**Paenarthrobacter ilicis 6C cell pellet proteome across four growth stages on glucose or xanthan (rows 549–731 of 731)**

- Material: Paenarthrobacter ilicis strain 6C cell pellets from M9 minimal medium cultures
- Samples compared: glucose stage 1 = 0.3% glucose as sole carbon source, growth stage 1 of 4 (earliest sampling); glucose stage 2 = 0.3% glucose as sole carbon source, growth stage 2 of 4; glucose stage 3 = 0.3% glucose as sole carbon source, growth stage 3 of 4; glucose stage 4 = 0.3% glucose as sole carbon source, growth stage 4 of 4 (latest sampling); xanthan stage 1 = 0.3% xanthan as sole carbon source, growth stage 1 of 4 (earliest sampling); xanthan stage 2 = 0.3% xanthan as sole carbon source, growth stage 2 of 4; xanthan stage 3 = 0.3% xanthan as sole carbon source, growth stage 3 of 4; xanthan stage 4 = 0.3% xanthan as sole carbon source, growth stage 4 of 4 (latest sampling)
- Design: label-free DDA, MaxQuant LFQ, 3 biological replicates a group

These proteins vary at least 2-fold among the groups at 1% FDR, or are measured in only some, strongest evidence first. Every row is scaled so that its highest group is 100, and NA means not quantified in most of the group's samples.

gene_or_accession,protein,glucose stage 1,glucose stage 2,glucose stage 3,glucose stage 4,xanthan stage 1,xanthan stage 2,xanthan stage 3,xanthan stage 4
rplO,50S ribosomal protein L15,76,92,86,100,65,44,44,42
chromosome_prot_GMCHHGAN_003353_3284[loc,ABC transporter substrate-binding protein,35,NA,32,NA,100,NA,NA,NA
pcaC,4-carboxymuconolactone decarboxylase,80,65,69,82,42,100,76,93
chromosome_prot_GMCHHGAN_001075_1050[loc,thymidine phosphorylase,66,64,62,95,44,85,84,100
chromosome_prot_GMCHHGAN_002228_2174[loc,HAD family hydrolase,77,61,70,34,100,59,66,46
chromosome_prot_GMCHHGAN_000063_60[locus,HAD family hydrolase,100,81,71,31,82,49,55,39
chromosome_prot_GMCHHGAN_002709_2646[loc,6-phosphofructokinase,92,90,81,100,47,64,54,54
chromosome_prot_GMCHHGAN_000479_466[locu,HAD-IIA family hydrolase,47,49,48,100,53,85,98,91
chromosome_prot_GMCHHGAN_002324_2267[loc,F0F1 ATP synthase subunit delta,100,89,83,64,78,45,50,40
chromosome_prot_GMCHHGAN_002430_2371[loc,AAA family ATPase,47,49,55,66,62,100,83,82
rplF,50S ribosomal protein L6,83,100,89,87,69,52,42,36
chromosome_prot_GMCHHGAN_003224_3156[loc,nucleotide exchange factor GrpE,93,100,73,46,67,48,42,43
chromosome_prot_GMCHHGAN_002843_2776[loc,amino acid ABC transporter ATP-binding protein,95,93,100,95,83,55,55,47
chromosome_prot_GMCHHGAN_002047_2003[loc,DUF349 domain-containing protein,100,92,64,53,64,54,51,41
phoU,phosphate signaling complex protein PhoU,82,84,100,75,86,55,39,NA
rpsT,30S ribosomal protein S20,97,100,62,56,92,50,35,40
chromosome_prot_GMCHHGAN_000596_581[locu,heme-degrading domain-containing protein,52,49,46,83,41,58,88,100
chromosome_prot_GMCHHGAN_001828_1785[loc,GNAT family N-acetyltransferase,37,51,54,68,39,65,85,100
pPANIL_6C_prot_GMCHHGAN_003858_3782[locu,GTP pyrophosphokinase family protein,NA,37,NA,61,45,97,84,100
chromosome_prot_GMCHHGAN_001563_1528[loc,helix-turn-helix domain-containing protein,53,51,44,51,53,99,91,100
chromosome_prot_GMCHHGAN_003488_3413[loc,universal stress protein,53,46,44,56,55,100,94,93
hpaD,"3,4-dihydroxyphenylacetate 2,3-dioxygenase",47,63,55,60,85,100,87,85
chromosome_prot_GMCHHGAN_003017_2950[loc,Crp/Fnr family transcriptional regulator,61,67,59,79,47,84,98,100
chromosome_prot_GMCHHGAN_001209_1182[loc,biotin--,48,36,35,50,71,89,81,100
chromosome_prot_GMCHHGAN_001349_1319[loc,pyridoxal phosphate-dependent aminotransferase,47,60,56,88,37,80,84,100
chromosome_prot_GMCHHGAN_000973_948[locu,glycosidase,61,54,48,100,50,39,39,30
chromosome_prot_GMCHHGAN_001966_1922[loc,Lrp/AsnC ligand binding domain-containing protein,51,40,42,64,38,68,84,100
chromosome_prot_GMCHHGAN_002783_2717[loc,cystathionine beta-synthase,49,49,50,76,65,85,91,100
chromosome_prot_GMCHHGAN_000914_889[locu,deoxyribose-phosphate aldolase,100,65,88,46,56,60,39,42
chromosome_prot_GMCHHGAN_001469_1435[loc,long-chain fatty acid--CoA ligase,47,56,74,79,33,95,100,90
chromosome_prot_GMCHHGAN_000748_728[locu,"1,4-alpha-glucan branching enzyme",33,35,48,87,30,44,77,100
chromosome_prot_GMCHHGAN_000887_863[locu,FdhF/YdeP family oxidoreductase,33,46,34,52,60,69,77,100
chromosome_prot_GMCHHGAN_002446_2387[loc,tRNA (cytidine(34)-2-O)-methyltransferase,75,70,46,40,71,66,69,100
chromosome_prot_GMCHHGAN_001605_1570[loc,TrkA family potassium uptake protein,35,50,62,100,42,54,70,89
chromosome_prot_GMCHHGAN_002442_2383[loc,cysteine desulfurase family protein,53,57,51,46,46,89,93,100
rplS,50S ribosomal protein L19,57,80,73,100,43,41,34,40
rplC,50S ribosomal protein L3,56,100,76,84,44,46,31,51
chromosome_prot_GMCHHGAN_002358_2300[loc,NAD(P)-dependent alcohol dehydrogenase,43,52,55,62,65,80,69,100
chromosome_prot_GMCHHGAN_002190_2138[loc,amidohydrolase family protein,51,52,53,68,48,72,79,100
chromosome_prot_GMCHHGAN_002754_2690[loc,helix-turn-helix domain-containing protein,41,46,46,56,53,100,97,71
rplW,50S ribosomal protein L23,85,78,100,100,88,52,41,44
chromosome_prot_GMCHHGAN_001554_1519[loc,nucleoid-associated protein,68,62,74,77,100,51,49,42
clpX,ATP-dependent Clp protease ATP-binding subunit ClpX,100,97,94,35,60,39,39,32
topA,type I DNA topoisomerase,79,100,91,81,81,45,52,42
chromosome_prot_GMCHHGAN_003499_3424[loc,histidine phosphatase family protein,94,100,89,78,100,50,52,52
chromosome_prot_GMCHHGAN_000277_267[locu,HPr family phosphocarrier protein,100,87,60,43,40,68,37,34
chromosome_prot_GMCHHGAN_001886_1843[loc,SDR family oxidoreductase,87,84,72,55,100,55,51,47
chromosome_prot_GMCHHGAN_002526_2465[loc,DUF1003 domain-containing protein,89,100,82,73,94,60,52,45
chromosome_prot_GMCHHGAN_000651_636[locu,SRPBCC domain-containing protein,52,41,40,43,39,100,90,81
chromosome_prot_GMCHHGAN_001555_1520[loc,hypothetical protein,100,86,96,NA,37,NA,NA,NA
chromosome_prot_GMCHHGAN_002150_2099[loc,Nif3-like dinuclear metal center hexameric protein,47,37,39,57,55,85,75,100
chromosome_prot_GMCHHGAN_001060_1035[loc,alpha/beta fold hydrolase,82,92,81,83,100,46,44,38
chromosome_prot_GMCHHGAN_002546_2485[loc,citrate synthase,77,74,79,100,72,62,54,45
chromosome_prot_GMCHHGAN_001035_1010[loc,carbon-nitrogen hydrolase family protein,43,42,33,45,34,100,77,80
chromosome_prot_GMCHHGAN_002838_2771[loc,geranylgeranyl reductase family protein,73,91,100,49,75,NA,40,NA
chromosome_prot_GMCHHGAN_001932_1888[loc,HAD family hydrolase,83,84,76,NA,100,36,50,40
glmM,phosphoglucosamine mutase,94,95,80,45,100,81,75,66
chromosome_prot_GMCHHGAN_002911_2844[loc,tetratricopeptide repeat protein,37,NA,40,45,49,64,61,100
rplN,50S ribosomal protein L14,90,100,82,93,91,64,45,56
chromosome_prot_GMCHHGAN_000710_691[locu,NAD(P)H-quinone oxidoreductase,53,36,45,73,64,87,76,100
chromosome_prot_GMCHHGAN_003463_3388[loc,mannitol-1-phosphate 5-dehydrogenase,46,43,53,96,44,71,82,100
chromosome_prot_GMCHHGAN_002217_2165[loc,NAD(P)H-dependent glycerol-3-phosphate dehydrogenase,60,NA,50,44,53,60,100,92
miaB,tRNA (N6-isopentenyl adenosine(37)-C2)-methylthiotransferase MiaB,70,100,98,35,71,NA,54,NA
chromosome_prot_GMCHHGAN_000746_726[locu,"alpha-1,4-glucan--maltose-1-phosphate maltosyltransferase",40,37,43,63,33,49,69,100
gndA,NADP-dependent phosphogluconate dehydrogenase,100,83,75,98,62,68,59,50
chromosome_prot_GMCHHGAN_001810_1767[loc,N-acetylglucosamine kinase,45,66,59,72,42,100,95,86
chromosome_prot_GMCHHGAN_000067_64[locus,glycoside hydrolase family 2 protein,40,51,66,100,41,61,74,82
chromosome_prot_GMCHHGAN_002339_2282[loc,homoserine dehydrogenase,89,83,91,100,61,57,46,45
rplX,50S ribosomal protein L24,85,94,92,100,98,39,34,50
glmU,bifunctional UDP-N-acetylglucosamine diphosphorylase/glucosamine-1-phosphate N-acetyltransferase GlmU,96,100,97,83,68,51,50,45
chromosome_prot_GMCHHGAN_002714_2651[loc,folate-binding protein YgfZ,55,73,54,45,64,65,67,100
rplM,50S ribosomal protein L13,99,100,83,83,88,58,47,50
chromosome_prot_GMCHHGAN_003540_3465[loc,hypothetical protein,54,40,36,37,48,100,80,76
chromosome_prot_GMCHHGAN_000766_743[locu,DUF4032 domain-containing protein,48,54,59,66,63,80,91,100
chromosome_prot_GMCHHGAN_000062_59[locus,glutathione S-transferase family protein,48,41,46,66,64,66,90,100
chromosome_prot_GMCHHGAN_002555_2494[loc,ABC transporter substrate-binding protein,58,50,53,100,43,73,60,63
chromosome_prot_GMCHHGAN_003426_3351[loc,DUF4383 domain-containing protein,NA,NA,NA,100,NA,NA,NA,43
chromosome_prot_GMCHHGAN_001960_1916[loc,ATP-binding cassette domain-containing protein,NA,52,57,81,38,83,96,100
infC,translation initiation factor IF-3,100,81,74,60,69,62,51,45
ppc,phosphoenolpyruvate carboxylase,81,100,93,87,83,78,47,42
chromosome_prot_GMCHHGAN_000445_432[locu,AMP-binding protein,48,53,52,98,56,75,76,100
gabT,4-aminobutyrate--2-oxoglutarate transaminase,47,55,57,100,55,95,90,90
chromosome_prot_GMCHHGAN_001589_1554[loc,GNAT family N-acetyltransferase,52,39,72,65,55,87,85,100
ileS,isoleucine--tRNA ligase,100,71,98,95,78,40,66,69
chromosome_prot_GMCHHGAN_001786_1743[loc,hypothetical protein,50,54,41,NA,62,100,90,NA
chromosome_prot_GMCHHGAN_001771_1728[loc,dienelactone hydrolase family protein,57,49,46,62,68,94,91,100
chromosome_prot_GMCHHGAN_003223_3155[loc,DnaJ C-terminal domain-containing protein,76,72,73,76,100,48,46,50
typA,translational GTPase TypA,95,92,100,69,91,66,55,44
dnaN,DNA polymerase III subunit beta,69,84,100,90,70,55,70,45
purL,phosphoribosylformylglycinamidine synthase subunit PurL,70,62,82,65,100,49,48,45
infB,translation initiation factor IF-2,88,100,90,95,71,46,52,54
chromosome_prot_GMCHHGAN_000407_394[locu,carbohydrate ABC transporter permease,40,58,64,100,NA,70,51,44
chromosome_prot_GMCHHGAN_001955_1911[loc,peptide deformylase,37,57,NA,57,72,90,100,88
murI,glutamate racemase,72,76,60,43,91,93,100,89
sdhA,succinate dehydrogenase flavoprotein subunit,62,85,100,97,86,47,57,59
chromosome_prot_GMCHHGAN_002622_2560[loc,shikimate 5-dehydrogenase,48,58,69,81,63,68,98,100
ligD,non-homologous end-joining DNA ligase,NA,NA,NA,43,NA,83,78,100
chromosome_prot_GMCHHGAN_001463_1429[loc,FHA domain-containing protein,89,74,85,100,99,63,60,49
frr,ribosome recycling factor,100,74,70,41,61,64,55,50
chromosome_prot_GMCHHGAN_002557_2496[loc,DUF3090 domain-containing protein,80,78,61,48,100,89,84,72
chromosome_prot_GMCHHGAN_002537_2476[loc,glutamate ABC transporter substrate-binding protein,85,72,67,100,52,69,48,47
glgX,glycogen debranching protein GlgX,48,53,63,93,100,90,100,94
chromosome_prot_GMCHHGAN_001488_1454[loc,"UDP-N-acetylmuramoyl-L-alanyl-D-glutamate--2,6-diaminopimelate ligase",49,50,52,48,100,45,48,53
chromosome_prot_GMCHHGAN_002222_2170[loc,IclR family transcriptional regulator,76,79,100,93,97,64,54,49
ftsX,permease-like cell division protein FtsX,59,100,95,53,55,NA,42,NA
chromosome_prot_GMCHHGAN_002556_2495[loc,histidine phosphatase family protein,48,63,62,82,63,100,92,86
chromosome_prot_GMCHHGAN_002025_1981[loc,aspartate carbamoyltransferase catalytic subunit,55,80,84,100,51,49,65,61
chromosome_prot_GMCHHGAN_001153_1126[loc,ribose-phosphate diphosphokinase,63,76,89,100,52,49,60,44
nadE,ammonia-dependent NAD(+) synthetase,57,48,48,52,60,70,83,100
chromosome_prot_GMCHHGAN_001959_1915[loc,type III polyketide synthase,NA,NA,NA,62,43,96,100,81
chromosome_prot_GMCHHGAN_001691_1648[loc,zinc-binding dehydrogenase,50,66,66,84,51,84,83,100
pdhA,pyruvate dehydrogenase (acetyl-transferring) E1 component subunit alpha,85,68,65,43,100,56,62,63
chromosome_prot_GMCHHGAN_003698_3623[loc,diacylglycerol kinase family protein,53,48,50,100,81,86,66,67
chromosome_prot_GMCHHGAN_002716_2653[loc,FABP family protein,82,73,63,48,92,93,100,92
aroC,chorismate synthase,56,40,57,60,100,83,64,71
chromosome_prot_GMCHHGAN_003151_3083[loc,hypothetical protein,47,NA,NA,41,43,100,NA,NA
chromosome_prot_GMCHHGAN_002604_2542[loc,AAA family ATPase,91,88,97,49,100,64,53,55
chromosome_prot_GMCHHGAN_001844_1801[loc,HAD hydrolase-like protein,100,NA,92,43,NA,NA,NA,NA
chromosome_prot_GMCHHGAN_001652_1610[loc,TIGR03085 family metal-binding protein,62,68,67,88,43,98,98,100
chromosome_prot_GMCHHGAN_003605_3530[loc,shikimate dehydrogenase,100,83,72,49,44,72,57,52
chromosome_prot_GMCHHGAN_003161_3093[loc,VOC family protein,NA,NA,NA,45,41,81,78,100
chromosome_prot_GMCHHGAN_002011_1967[loc,aldo/keto reductase,51,48,63,69,57,74,100,96
ppgK,polyphosphate--glucose phosphotransferase,100,90,71,76,52,62,49,46
chromosome_prot_GMCHHGAN_000400_387[locu,hypothetical protein,51,46,49,99,59,82,78,100
chromosome_prot_GMCHHGAN_003021_2954[loc,transglycosylase domain-containing protein,78,85,100,87,84,51,48,50
chromosome_prot_GMCHHGAN_000600_585[locu,Gfo/Idh/MocA family protein,77,98,91,66,49,59,100,65
chromosome_prot_GMCHHGAN_000743_723[locu,barstar family protein,64,61,47,51,59,86,86,100
chromosome_prot_GMCHHGAN_001221_1194[loc,hypothetical protein,57,50,55,55,81,91,83,100
chromosome_prot_GMCHHGAN_002076_2032[loc,hypothetical protein,47,55,43,47,NA,100,62,61
chromosome_prot_GMCHHGAN_000733_713[locu,hypothetical protein,100,63,86,59,81,52,49,50
chromosome_prot_GMCHHGAN_001977_1933[loc,dipeptidase,48,46,48,100,56,99,78,77
chromosome_prot_GMCHHGAN_000282_272[locu,GAF and ANTAR domain-containing protein,74,76,72,82,100,98,64,48
chromosome_prot_GMCHHGAN_000483_470[locu,DUF3151 domain-containing protein,100,80,71,77,50,59,59,49
chromosome_prot_GMCHHGAN_001001_976[locu,cold-shock protein,100,67,62,42,76,70,48,45
chromosome_prot_GMCHHGAN_002125_2077[loc,ribose-5-phosphate isomerase,100,87,89,72,89,46,61,54
chromosome_prot_GMCHHGAN_001625_1590[loc,SufE family protein,100,87,74,43,66,74,64,70
chromosome_prot_GMCHHGAN_000925_900[locu,Gfo/Idh/MocA family oxidoreductase,87,100,81,83,49,71,73,85
ligA,NAD-dependent DNA ligase LigA,49,55,62,74,70,99,91,100
chromosome_prot_GMCHHGAN_001117_1091[loc,lipid II:glycine glycyltransferase FemX,77,89,99,100,87,82,61,49
chromosome_prot_GMCHHGAN_002721_2658[loc,RNA degradosome polyphosphate kinase,46,67,68,78,44,76,77,100
rplI,50S ribosomal protein L9,100,97,76,70,72,51,48,46
thiS,sulfur carrier protein ThiS,100,84,67,NA,49,NA,NA,NA
mgrA,L-glyceraldehyde 3-phosphate reductase,100,69,78,68,49,65,62,62
chromosome_prot_GMCHHGAN_002056_2012[loc,YebC/PmpR family DNA-binding transcriptional regulator,100,88,63,43,77,80,65,80
chromosome_prot_GMCHHGAN_001321_1291[loc,CoA ester lyase,71,71,67,76,45,100,98,100
chromosome_prot_GMCHHGAN_001275_1248[loc,deoxyguanosinetriphosphate triphosphohydrolase,58,50,56,80,69,83,92,100
chromosome_prot_GMCHHGAN_003597_3522[loc,3-oxoacid CoA-transferase subunit A,87,100,97,91,48,74,70,73
pPANIL_6C_prot_GMCHHGAN_003851_3775[locu,hydroxyacid dehydrogenase,NA,NA,NA,NA,NA,91,100,52
orn,oligoribonuclease,63,67,65,46,86,85,79,100
chromosome_prot_GMCHHGAN_000897_873[locu,ABC-F family ATP-binding cassette domain-containing protein,74,100,76,62,64,53,46,48
chromosome_prot_GMCHHGAN_003034_2966[loc,aspartate/glutamate racemase family protein,83,95,100,77,NA,49,63,NA
chromosome_prot_GMCHHGAN_000584_569[locu,GNAT family N-acetyltransferase,79,83,61,49,87,79,84,100
murF,UDP-N-acetylmuramoyl-tripeptide--D-alanyl-D-alanine ligase,70,100,92,72,87,48,57,55
chromosome_prot_GMCHHGAN_002265_2208[loc,cysteine desulfurase family protein,100,92,89,73,87,67,75,48
glgA,glycogen synthase,49,51,54,74,64,82,100,96
chromosome_prot_GMCHHGAN_001296_1266[loc,DivIVA domain-containing protein,100,73,77,48,73,57,57,51
chromosome_prot_GMCHHGAN_003494_3419[loc,histidinol-phosphate transaminase,58,58,74,93,50,72,94,100
chromosome_prot_GMCHHGAN_001345_1315[loc,YlxR family protein,88,100,82,47,75,65,87,69
chromosome_prot_GMCHHGAN_000283_273[locu,glutamate--cysteine ligase,NA,NA,NA,NA,NA,46,76,100
chromosome_prot_GMCHHGAN_003067_2999[loc,hypothetical protein,NA,NA,NA,100,47,NA,NA,63
chromosome_prot_GMCHHGAN_002565_2504[loc,4-hydroxy-3-methylbut-2-enyl diphosphate reductase,56,65,53,50,100,50,50,55
pPANIL_6C_prot_GMCHHGAN_003766_3690[locu,DUF3806 domain-containing protein,64,63,53,49,100,58,48,48
rplE,50S ribosomal protein L5,100,100,79,87,95,69,50,49
purF,amidophosphoribosyltransferase,53,73,85,48,83,83,95,100
chromosome_prot_GMCHHGAN_001268_1241[loc,GNAT family N-acetyltransferase,59,61,57,58,100,66,49,48
chromosome_prot_GMCHHGAN_001890_1847[loc,ABC transporter ATP-binding protein,64,55,61,64,100,76,60,49
mtr,mycothione reductase,50,48,60,72,73,64,81,100
chromosome_prot_GMCHHGAN_002570_2509[loc,pyridoxal phosphate-dependent aminotransferase,49,51,69,100,77,55,65,54
chromosome_prot_GMCHHGAN_000668_652[locu,6-pyruvoyl tetrahydropterin synthase family protein,55,53,49,91,86,100,99,89
nusB,transcription antitermination factor NusB,100,87,92,70,84,NA,52,NA
hisF,imidazole glycerol phosphate synthase subunit HisF,100,77,54,53,67,68,50,53
chromosome_prot_GMCHHGAN_000361_351[locu,urocanate hydratase,49,67,70,90,55,74,87,100
chromosome_prot_GMCHHGAN_002539_2478[loc,amino acid ABC transporter permease,NA,59,58,100,NA,50,48,48
chromosome_prot_GMCHHGAN_002809_2742[loc,DUF779 domain-containing protein,NA,NA,NA,NA,NA,100,NA,45
chromosome_prot_GMCHHGAN_003482_3407[loc,NAD(P)H-dependent oxidoreductase,100,77,62,NA,85,NA,NA,NA
chromosome_prot_GMCHHGAN_000268_258[locu,hypothetical protein,65,58,66,NA,58,100,58,43
chromosome_prot_GMCHHGAN_003541_3466[loc,DUF6458 family protein,NA,NA,NA,60,NA,95,100,100
pPANIL_6C_prot_GMCHHGAN_003848_3772[locu,carbohydrate ABC transporter permease,NA,NA,NA,NA,NA,79,100,72
chromosome_prot_GMCHHGAN_003458_3383[loc,DUF1048 domain-containing protein,100,94,75,86,NA,49,79,92
chromosome_prot_GMCHHGAN_002642_2580[loc,holo-ACP synthase,62,80,83,NA,NA,77,79,100
pPANIL_6C_prot_GMCHHGAN_003849_3773[locu,carbohydrate ABC transporter permease,NA,NA,NA,NA,NA,74,100,75
chromosome_prot_GMCHHGAN_001102_1076[loc,DUF4307 domain-containing protein,NA,100,80,77,NA,NA,NA,NA
chromosome_prot_GMCHHGAN_000684_668[locu,TetR/AcrR family transcriptional regulator,92,94,NA,NA,NA,NA,88,100